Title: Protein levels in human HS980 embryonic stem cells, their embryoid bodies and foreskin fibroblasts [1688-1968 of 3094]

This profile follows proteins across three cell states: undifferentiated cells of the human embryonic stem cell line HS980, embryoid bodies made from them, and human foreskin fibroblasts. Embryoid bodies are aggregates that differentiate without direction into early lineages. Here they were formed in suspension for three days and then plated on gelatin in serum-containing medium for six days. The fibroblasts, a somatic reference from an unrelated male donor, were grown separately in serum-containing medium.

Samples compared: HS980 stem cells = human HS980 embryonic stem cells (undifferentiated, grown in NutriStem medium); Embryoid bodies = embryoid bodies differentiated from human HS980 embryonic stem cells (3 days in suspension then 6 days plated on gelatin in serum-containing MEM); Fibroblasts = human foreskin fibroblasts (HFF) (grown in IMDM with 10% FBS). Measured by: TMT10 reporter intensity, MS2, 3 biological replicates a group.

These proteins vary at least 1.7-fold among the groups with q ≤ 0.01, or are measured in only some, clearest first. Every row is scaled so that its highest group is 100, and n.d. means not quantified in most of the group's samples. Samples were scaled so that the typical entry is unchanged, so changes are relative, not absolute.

Symbol	Protein name	HS980 stem cells	Embryoid bodies	Fibroblasts
AUH	Methylglutaconyl-CoA hydratase, mitochondrial	77	100	49
CEBPZ	CCAAT/enhancer-binding protein zeta	100	68	49
PEX11B	Peroxisomal membrane protein 11B	44	50	100
ACACA	Acetyl-CoA carboxylase 1	100	52	50
CDC42EP1	Cdc42 effector protein 1	41	79	100
SHFL	Shiftless antiviral inhibitor of ribosomal frameshifting protein	46	38	100
GSTM2	Glutathione S-transferase Mu 2	38	61	100
PRPF38A	Pre-mRNA-splicing factor 38A	87	100	47
TXN	Thioredoxin	47	58	100
STXBP1	Syntaxin-binding protein 1	50	51	100
CEP170	Centrosomal protein of 170 kDa	64	49	100
CNDP2	Cytosolic non-specific dipeptidase	67	100	47
MYO9B	Unconventional myosin-IXb	49	71	100
CDK1	Cyclin-dependent kinase 1	100	81	47
MAP4K5	Mitogen-activated protein kinase kinase kinase kinase 5	48	52	100
UNG	Uracil-DNA glycosylase	100	51	47
TNIK	TRAF2 and NCK-interacting protein kinase	100	49	54
CRIPTO/CRIPTO3	Protein Cripto	100	39	36
CAVIN2	Caveolae-associated protein 2	13	29	100
WASHC4	WASH complex subunit 4	47	71	100
DESI2	Deubiquitinase DESI2	100	59	48
LAMP2	Lysosome-associated membrane glycoprotein 2	50	97	100
PCLAF	PCNA-associated factor	100	43	40
TMA7/TMA7B	Translation machinery-associated protein 7	100	75	47
NGFR	Tumor necrosis factor receptor superfamily member 16	100	63	34
LAMB1	Laminin subunit beta-1	49	100	77
AMPH	Amphiphysin	71	39	100
AHR	Aryl hydrocarbon receptor	39	51	100
AKT3	RAC-gamma serine/threonine-protein kinase	43	65	100
ORC3	Origin recognition complex subunit 3	100	83	50
RAP2C	Ras-related protein Rap-2c	49	100	60
SMARCA5	SWI/SNF-related matrix-associated actin-dependent regulator of chromatin subfamily A member 5	100	68	49
ITGA1	Integrin alpha-1	46	48	100
C7orf25	UPF0415 protein C7orf25	48	71	100
TNFRSF12A	Tumor necrosis factor receptor superfamily member 12A	51	45	100
MAOA	Amine oxidase [flavin-containing] A	100	78	45
EIF5A2	Eukaryotic translation initiation factor 5A-2	40	45	100
MIS18BP1	Mis18-binding protein 1	100	55	49
RGS10	Regulator of G-protein signaling 10	47	48	100
DDX5	Probable ATP-dependent RNA helicase DDX5	100	61	50
MVB12B	Multivesicular body subunit 12B	36	74	100
CCND3	G1/S-specific cyclin-D3	39	63	100
TNRC6A	Trinucleotide repeat-containing gene 6A protein	62	45	100
BEND3	BEN domain-containing protein 3	100	64	49
UCK1	Uridine-cytidine kinase 1	100	79	43
GSTA4	Glutathione S-transferase A4	29	100	65
TYRO3	Tyrosine-protein kinase receptor TYRO3	100	71	45
DERA	Deoxyribose-phosphate aldolase	47	100	68
ALDH3A2	Aldehyde dehydrogenase family 3 member A2	100	56	50
SYNE2	Nesprin-2	67	100	50
CDR2L	Cerebellar degeneration-related protein 2-like	56	48	100
PLXND1	Plexin-D1	47	59	100
HDLBP	Vigilin	50	57	100
THBS4	Thrombospondin-4	45	72	100
DNM1	Dynamin-1	40	40	100
HEXA	Beta-hexosaminidase subunit alpha	50	86	100
TSHZ3	Teashirt homolog 3	82	43	100
ZNF320	Zinc finger protein 320	100	74	36
AFAP1	Actin filament-associated protein 1	45	61	100
GOLT1B	Vesicle transport protein GOT1B	50	62	100
PLCB1	1-phosphatidylinositol 4,5-bisphosphate phosphodiesterase beta-1	41	100	92
PHF8	Histone lysine demethylase PHF8	100	86	50
AGRN	Agrin	100	66	49
TFB2M	Dimethyladenosine transferase 2, mitochondrial	100	49	70
PRTFDC1	Phosphoribosyltransferase domain-containing protein 1	69	49	100
FKBP5	Peptidyl-prolyl cis-trans isomerase FKBP5	100	57	50
TBC1D1	TBC1 domain family member 1	55	100	45
SCG3	Secretogranin-3	84	100	46
TOMM5	Mitochondrial import receptor subunit TOM5 homolog	100	28	81
TXNDC5	Thioredoxin domain-containing protein 5	56	50	100
HEXIM1	Protein HEXIM1	48	100	48
GNG2	Guanine nucleotide-binding protein G(I)/G(S)/G(O) subunit gamma-2	73	41	100
FAM193B	Protein FAM193B	100	71	47
BAZ2A	Bromodomain adjacent to zinc finger domain protein 2A	100	86	50
CAP1	Adenylyl cyclase-associated protein 1	50	61	100
WNK2	Serine/threonine-protein kinase WNK2	100	69	48
PCBP4	Poly(rC)-binding protein 4	47	49	100
LPGAT1	Acyl-CoA:lysophosphatidylglycerol acyltransferase 1	40	57	100
IGFBPL1	Insulin-like growth factor-binding protein-like 1	49	100	49
GAR1	H/ACA ribonucleoprotein complex subunit 1	78	100	49
MEAK7	MTOR-associated protein MEAK7	50	62	100
SIPA1L3	Signal-induced proliferation-associated 1-like protein 3	55	48	100
MRPL30	Large ribosomal subunit protein uL30m	100	77	43
STX3	Syntaxin-3	53	100	43
DPH2	2-(3-amino-3-carboxypropyl)histidine synthase subunit 2	100	62	50
SLC39A14	Metal cation symporter ZIP14	100	50	78
SCRN3	Secernin-3	47	53	100
BUD23	18S rRNA (guanine-N(7))-methyltransferase	100	48	59
ABHD11	sn-1-specific diacylglycerol lipase ABHD11	50	82	100
TCOF1	Treacle protein	95	100	51
DNAJC13	DnaJ homolog subfamily C member 13	50	62	100
STON1	Stonin-1	50	100	57
NENF	Neudesin	54	51	100
ERLIN1	Erlin-1	51	51	100
TOR1AIP2	Torsin-1A-interacting protein 2	50	62	100
SLAIN2	SLAIN motif-containing protein 2	51	54	100
SLC26A2	Sulfate transporter	51	42	100
TSC22D3	TSC22 domain family protein 3	58	40	100
LGALS3BP	Galectin-3-binding protein	100	100	51
ZNF649	Zinc finger protein 649	100	64	48
UBE3C	Ubiquitin-protein ligase E3C	50	57	100
CLIC6	Chloride intracellular channel protein 6	70	100	38
ZMYM3	Zinc finger MYM-type protein 3	100	81	49
ZNF845	Zinc finger protein 845	79	100	47
UEVLD	Ubiquitin-conjugating enzyme E2 variant 3	45	58	100
COMMD7	COMM domain-containing protein 7	47	86	100
LMNB1	Lamin-B1	91	100	51
PBK	Lymphokine-activated killer T-cell-originated protein kinase	50	61	100
USP40	Ubiquitin carboxyl-terminal hydrolase 40	46	74	100
METAP2	Methionine aminopeptidase 2	100	68	50
ATP1B1	Sodium/potassium-transporting ATPase subunit beta-1	76	100	48
PLEKHO2	Pleckstrin homology domain-containing family O member 2	49	59	100
CBR4	3-oxoacyl-[acyl-carrier-protein] reductase	66	100	46
GALNT2	Polypeptide N-acetylgalactosaminyltransferase 2	58	51	100
CENPQ	Centromere protein Q	100	65	45
LRBA	Lipopolysaccharide-responsive and beige-like anchor protein	81	100	50
COG8	Conserved oligomeric Golgi complex subunit 8	50	57	100
GPX8	Probable glutathione peroxidase 8	52	51	100
SMARCC1	SWI/SNF complex subunit SMARCC1	100	95	51
SMARCAD1	SWI/SNF-related matrix-associated actin-dependent regulator of chromatin subfamily A containing DEAD/H box 1	100	70	50
OTX2	Homeobox protein OTX2	100	44	36
PXK	PX domain-containing protein kinase-like protein	48	62	100
SAFB2	Scaffold attachment factor B2	100	71	50
ACADS	Short-chain specific acyl-CoA dehydrogenase, mitochondrial	48	100	85
SRGAP3	SLIT-ROBO Rho GTPase-activating protein 3	22	58	100
CTSD	Cathepsin D	51	100	52
B3GAT3	Galactosylgalactosylxylosylprotein 3-beta-glucuronosyltransferase 3	50	69	100
GGCT	Gamma-glutamylcyclotransferase	95	100	51
TSPYL5	Testis-specific Y-encoded-like protein 5	89	51	100
PNMA8A	Paraneoplastic antigen-like protein 8A	100	44	50
MASTL	Serine/threonine-protein kinase greatwall	100	68	50
NFKBIB	NF-kappa-B inhibitor beta	50	46	100
SHC1	SHC-transforming protein 1	64	50	100
S100A10	Protein S100-A10	48	94	100
DAG1	Dystroglycan 1	56	100	51
CYFIP2	Cytoplasmic FMR1-interacting protein 2	100	64	49
SDF4	45 kDa calcium-binding protein	51	54	100
CPEB4	Cytoplasmic polyadenylation element-binding protein 4	43	100	98
JMJD1C	Probable JmjC domain-containing histone demethylation protein 2C	100	51	52
MGST3	Glutathione S-transferase 3, mitochondrial	49	100	80
ACAD11	Acyl-CoA dehydrogenase family member 11	54	44	100
TRAF4	TNF receptor-associated factor 4	61	100	46
NUDT11	Diphosphoinositol polyphosphate phosphohydrolase 3-beta	100	46	48
SLTM	SAFB-like transcription modulator	100	80	50
PLEKHA7	Pleckstrin homology domain-containing family A member 7	47	100	47
SLIT3	Slit homolog 3 protein	41	100	69
UBE2C	Ubiquitin-conjugating enzyme E2 C	100	57	51
RIOK2	Serine/threonine-protein kinase RIO2	100	50	82
SLC38A2	Sodium-coupled neutral amino acid symporter 2	68	45	100
CMTR2	Cap-specific mRNA (nucleoside-2'-O-)-methyltransferase 2	44	74	100
ATG7	Ubiquitin-like modifier-activating enzyme ATG7	50	70	100
NCL	Nucleolin	100	80	50
KIF7	Kinesin-like protein KIF7	59	51	100
CCPG1	Cell cycle progression protein 1	58	47	100
PPAT	Amidophosphoribosyltransferase	100	73	50
ARPC2	Actin-related protein 2/3 complex subunit 2	51	67	100
RALB	Ras-related protein Ral-B	46	65	100
METTL9	Protein-L-histidine N-pros-methyltransferase	55	48	100
FGD6	FYVE, RhoGEF and PH domain-containing protein 6	78	100	51
KLHL7	Kelch-like protein 7	100	60	47
AMPD2	AMP deaminase 2	65	50	100
CENATAC	Centrosomal AT-AC splicing factor	48	100	29
ANKRD26	Ankyrin repeat domain-containing protein 26	53	50	100
GGT1/GGT3P/GGT2P	Glutathione hydrolase 1 proenzyme	100	60	51
KCTD1	BTB/POZ domain-containing protein KCTD1	40	100	41
ARHGAP23	Rho GTPase-activating protein 23	63	45	100
ZC3H11A	Zinc finger CCCH domain-containing protein 11A	75	100	51
SYN1	Synapsin-1	100	68	50
SOX11	Transcription factor SOX-11	100	45	50
SSB	Lupus La protein	100	88	50
COG5	Conserved oligomeric Golgi complex subunit 5	47	64	100
VPS50	Syndetin	50	85	100
S100A14	Protein S100-A14	43	100	63
MEN1	Menin	100	75	50
SAMD9	Sterile alpha motif domain-containing protein 9	43	43	100
NUDT21	Cleavage and polyadenylation specificity factor subunit 5	100	95	51
ZMYND8	Zinc finger MYND-type containing 8	100	82	51
GORASP1	Golgi reassembly-stacking protein 1	36	68	100
MYL3	Myosin light chain 3	46	100	75
ANO10	Anoctamin-10	51	55	100
LRWD1	Leucine-rich repeat and WD repeat-containing protein 1	90	100	51
MSRB2	Methionine-R-sulfoxide reductase B2, mitochondrial	50	93	100
PSMD9	26S proteasome non-ATPase regulatory subunit 9	51	66	100
STXBP2	Syntaxin-binding protein 2	56	100	51
PGM3	Phosphoacetylglucosamine mutase	51	75	100
UBE2J1	Ubiquitin-conjugating enzyme E2 J1	50	100	67
RHOB	Rho-related GTP-binding protein RhoB	48	100	75
ZMAT4	Zinc finger matrin-type protein 4	100	70	36
GDPD1	Lysophospholipase D GDPD1	81	100	47
LYPLAL1	Lysophospholipase-like protein 1	48	100	74
SPATA2L	Spermatogenesis-associated protein 2-like protein	44	47	100
TMSB15B/TMSB15A	Thymosin beta-15B	100	55	45
CBX1	Chromobox protein homolog 1	86	100	50
ERVK3-1	Endogenous retrovirus group K3 member 1	100	42	53
ZNF217	Zinc finger protein 217	100	64	51
LAMA1	Laminin subunit alpha-1	65	100	51
LRRC32	Transforming growth factor beta activator LRRC32	49	100	51
LPCAT3	Lysophospholipid acyltransferase 5	100	89	51
EZH2	Histone-lysine N-methyltransferase EZH2	100	73	51
MLF1	Myeloid leukemia factor 1	100	45	48
PALM	Paralemmin-1	52	100	54
RSL24D1	Probable ribosome biogenesis protein RLP24	100	49	53
SCAMP3	Secretory carrier-associated membrane protein 3	51	61	100
SLFN13	Schlafen family member 13	100	72	47
EFNB3	Ephrin-B3	40	100	45
TUFT1	Tuftelin	46	100	49
MTERF3	Transcription termination factor 3, mitochondrial	100	47	56
SRP14	Signal recognition particle 14 kDa protein	91	100	52
HSPD1	60 kDa heat shock protein, mitochondrial	100	66	51
MOCOS	Molybdenum cofactor sulfurase	57	29	100
FLNB	Filamin-B	52	100	57
LRRC1	Leucine-rich repeat-containing protein 1	50	100	55
KIF20B	Kinesin-like protein KIF20B	100	53	52
RPS6KA3	Ribosomal protein S6 kinase alpha-3	50	100	75
HGS	Hepatocyte growth factor-regulated tyrosine kinase substrate	52	57	100
POLR3B	DNA-directed RNA polymerase III subunit RPC2	100	71	51
PPP3R1	Calcineurin subunit B type 1	56	51	100
MAP1LC3B/MAP1LC3B2	Microtubule-associated protein 1 light chain 3 beta	65	51	100
FARP1	FERM, ARHGEF and pleckstrin domain-containing protein 1	51	90	100
NPC1	NPC intracellular cholesterol transporter 1	52	54	100
PYGL	Glycogen phosphorylase, liver form	57	52	100
HAUS1	HAUS augmin-like complex subunit 1	100	62	51
HMGN1	Non-histone chromosomal protein HMG-14	67	100	46
IDH2	Isocitrate dehydrogenase [NADP], mitochondrial	52	100	66
SUCLG2	Succinate--CoA ligase [GDP-forming] subunit beta, mitochondrial	51	84	100
COMMD3-BMI1	Polycomb complex protein BMI-1	49	77	100
PPFIBP2	Liprin-beta-2	44	100	45
TRAPPC5	Trafficking protein particle complex subunit 5	52	58	100
TCF7L2	Transcription factor 7-like 2	88	100	48
MXRA7	Matrix-remodeling-associated protein 7	23	44	100
DLG3	Disks large homolog 3	100	84	50
ZBTB9	Zinc finger and BTB domain-containing protein 9	100	59	41
GUSB	Beta-glucuronidase	56	100	44
MCM7	DNA replication licensing factor MCM7	100	78	51
ITM2C	Integral membrane protein 2C	100	59	50
KBTBD8	Kelch repeat and BTB domain-containing protein 8	100	51	45
NAGA	Alpha-N-acetylgalactosaminidase	48	100	62
KIF13A	Kinesin-like protein KIF13A	52	62	100
KSR1	Kinase suppressor of Ras 1	89	100	49
MTPN	Myotrophin	51	55	100
SRPRA	Signal recognition particle receptor subunit alpha	53	52	100
PSME2	Proteasome activator complex subunit 2	51	81	100
HECW2	E3 ubiquitin-protein ligase HECW2	41	100	75
SLC1A5	Neutral amino acid transporter B(0)	100	51	84
AURKA	Aurora kinase A	100	56	49
DPYSL3	Dihydropyrimidinase-related protein 3	100	72	51
DPYSL5	Dihydropyrimidinase-related protein 5	100	86	52
TIMM17B	Mitochondrial import inner membrane translocase subunit Tim17-B	100	86	47
GAS6	Growth arrest-specific protein 6	44	45	100
EPHB6	Ephrin type-B receptor 6	100	60	45
ADNP2	Activity-dependent neuroprotector homeobox protein 2	100	49	95
EFEMP2	EGF-containing fibulin-like extracellular matrix protein 2	45	47	100
SEC23A	Protein transport protein Sec23A	52	58	100
RNMT	mRNA cap guanine-N(7) methyltransferase	98	100	53
ETFDH	Electron transfer flavoprotein-ubiquinone oxidoreductase, mitochondrial	53	56	100
KIF1A	Kinesin-like protein KIF1A	100	51	48
ARF6	ADP-ribosylation factor 6	52	100	98
FAM169A	Soluble lamin-associated protein of 75 kDa	73	100	49
PABPN1	Polyadenylate-binding protein 2	97	100	50
YIF1B	Protein YIF1B	49	56	100
KIFAP3	Kinesin-associated protein 3	46	63	100
CTTN	Src substrate cortactin	52	74	100
CYP4F22	Ultra-long-chain fatty acid omega-hydroxylase	100	48	44
RPS6KA1	Ribosomal protein S6 kinase alpha-1	91	100	52
DNAJB6	DnaJ homolog subfamily B member 6	100	52	57
CDK5RAP3	CDK5 regulatory subunit-associated protein 3	52	78	100
UGP2	UTP--glucose-1-phosphate uridylyltransferase	100	75	51
NOB1	RNA-binding protein NOB1	100	52	70
VPS41	Vacuolar protein sorting-associated protein 41 homolog	52	81	100
PGRMC1	Membrane-associated progesterone receptor component 1	100	72	52
LRRC59	Leucine-rich repeat-containing protein 59	54	52	100
ANO6	Anoctamin-6	52	100	80
NPTN	Neuroplastin	52	68	100
ERH	Enhancer of rudimentary homolog	91	100	51
BMP1	Bone morphogenetic protein 1	47	73	100
SPG21	Maspardin	46	72	100
MACIR	Macrophage immunometabolism regulator	49	100	86
SALL3	Sal-like protein 3	100	49	47
HSPBAP1	HSPB1-associated protein 1	59	100	46
HAGH	Hydroxyacylglutathione hydrolase, mitochondrial	52	85	100
ERLEC1	Endoplasmic reticulum lectin 1	52	56	100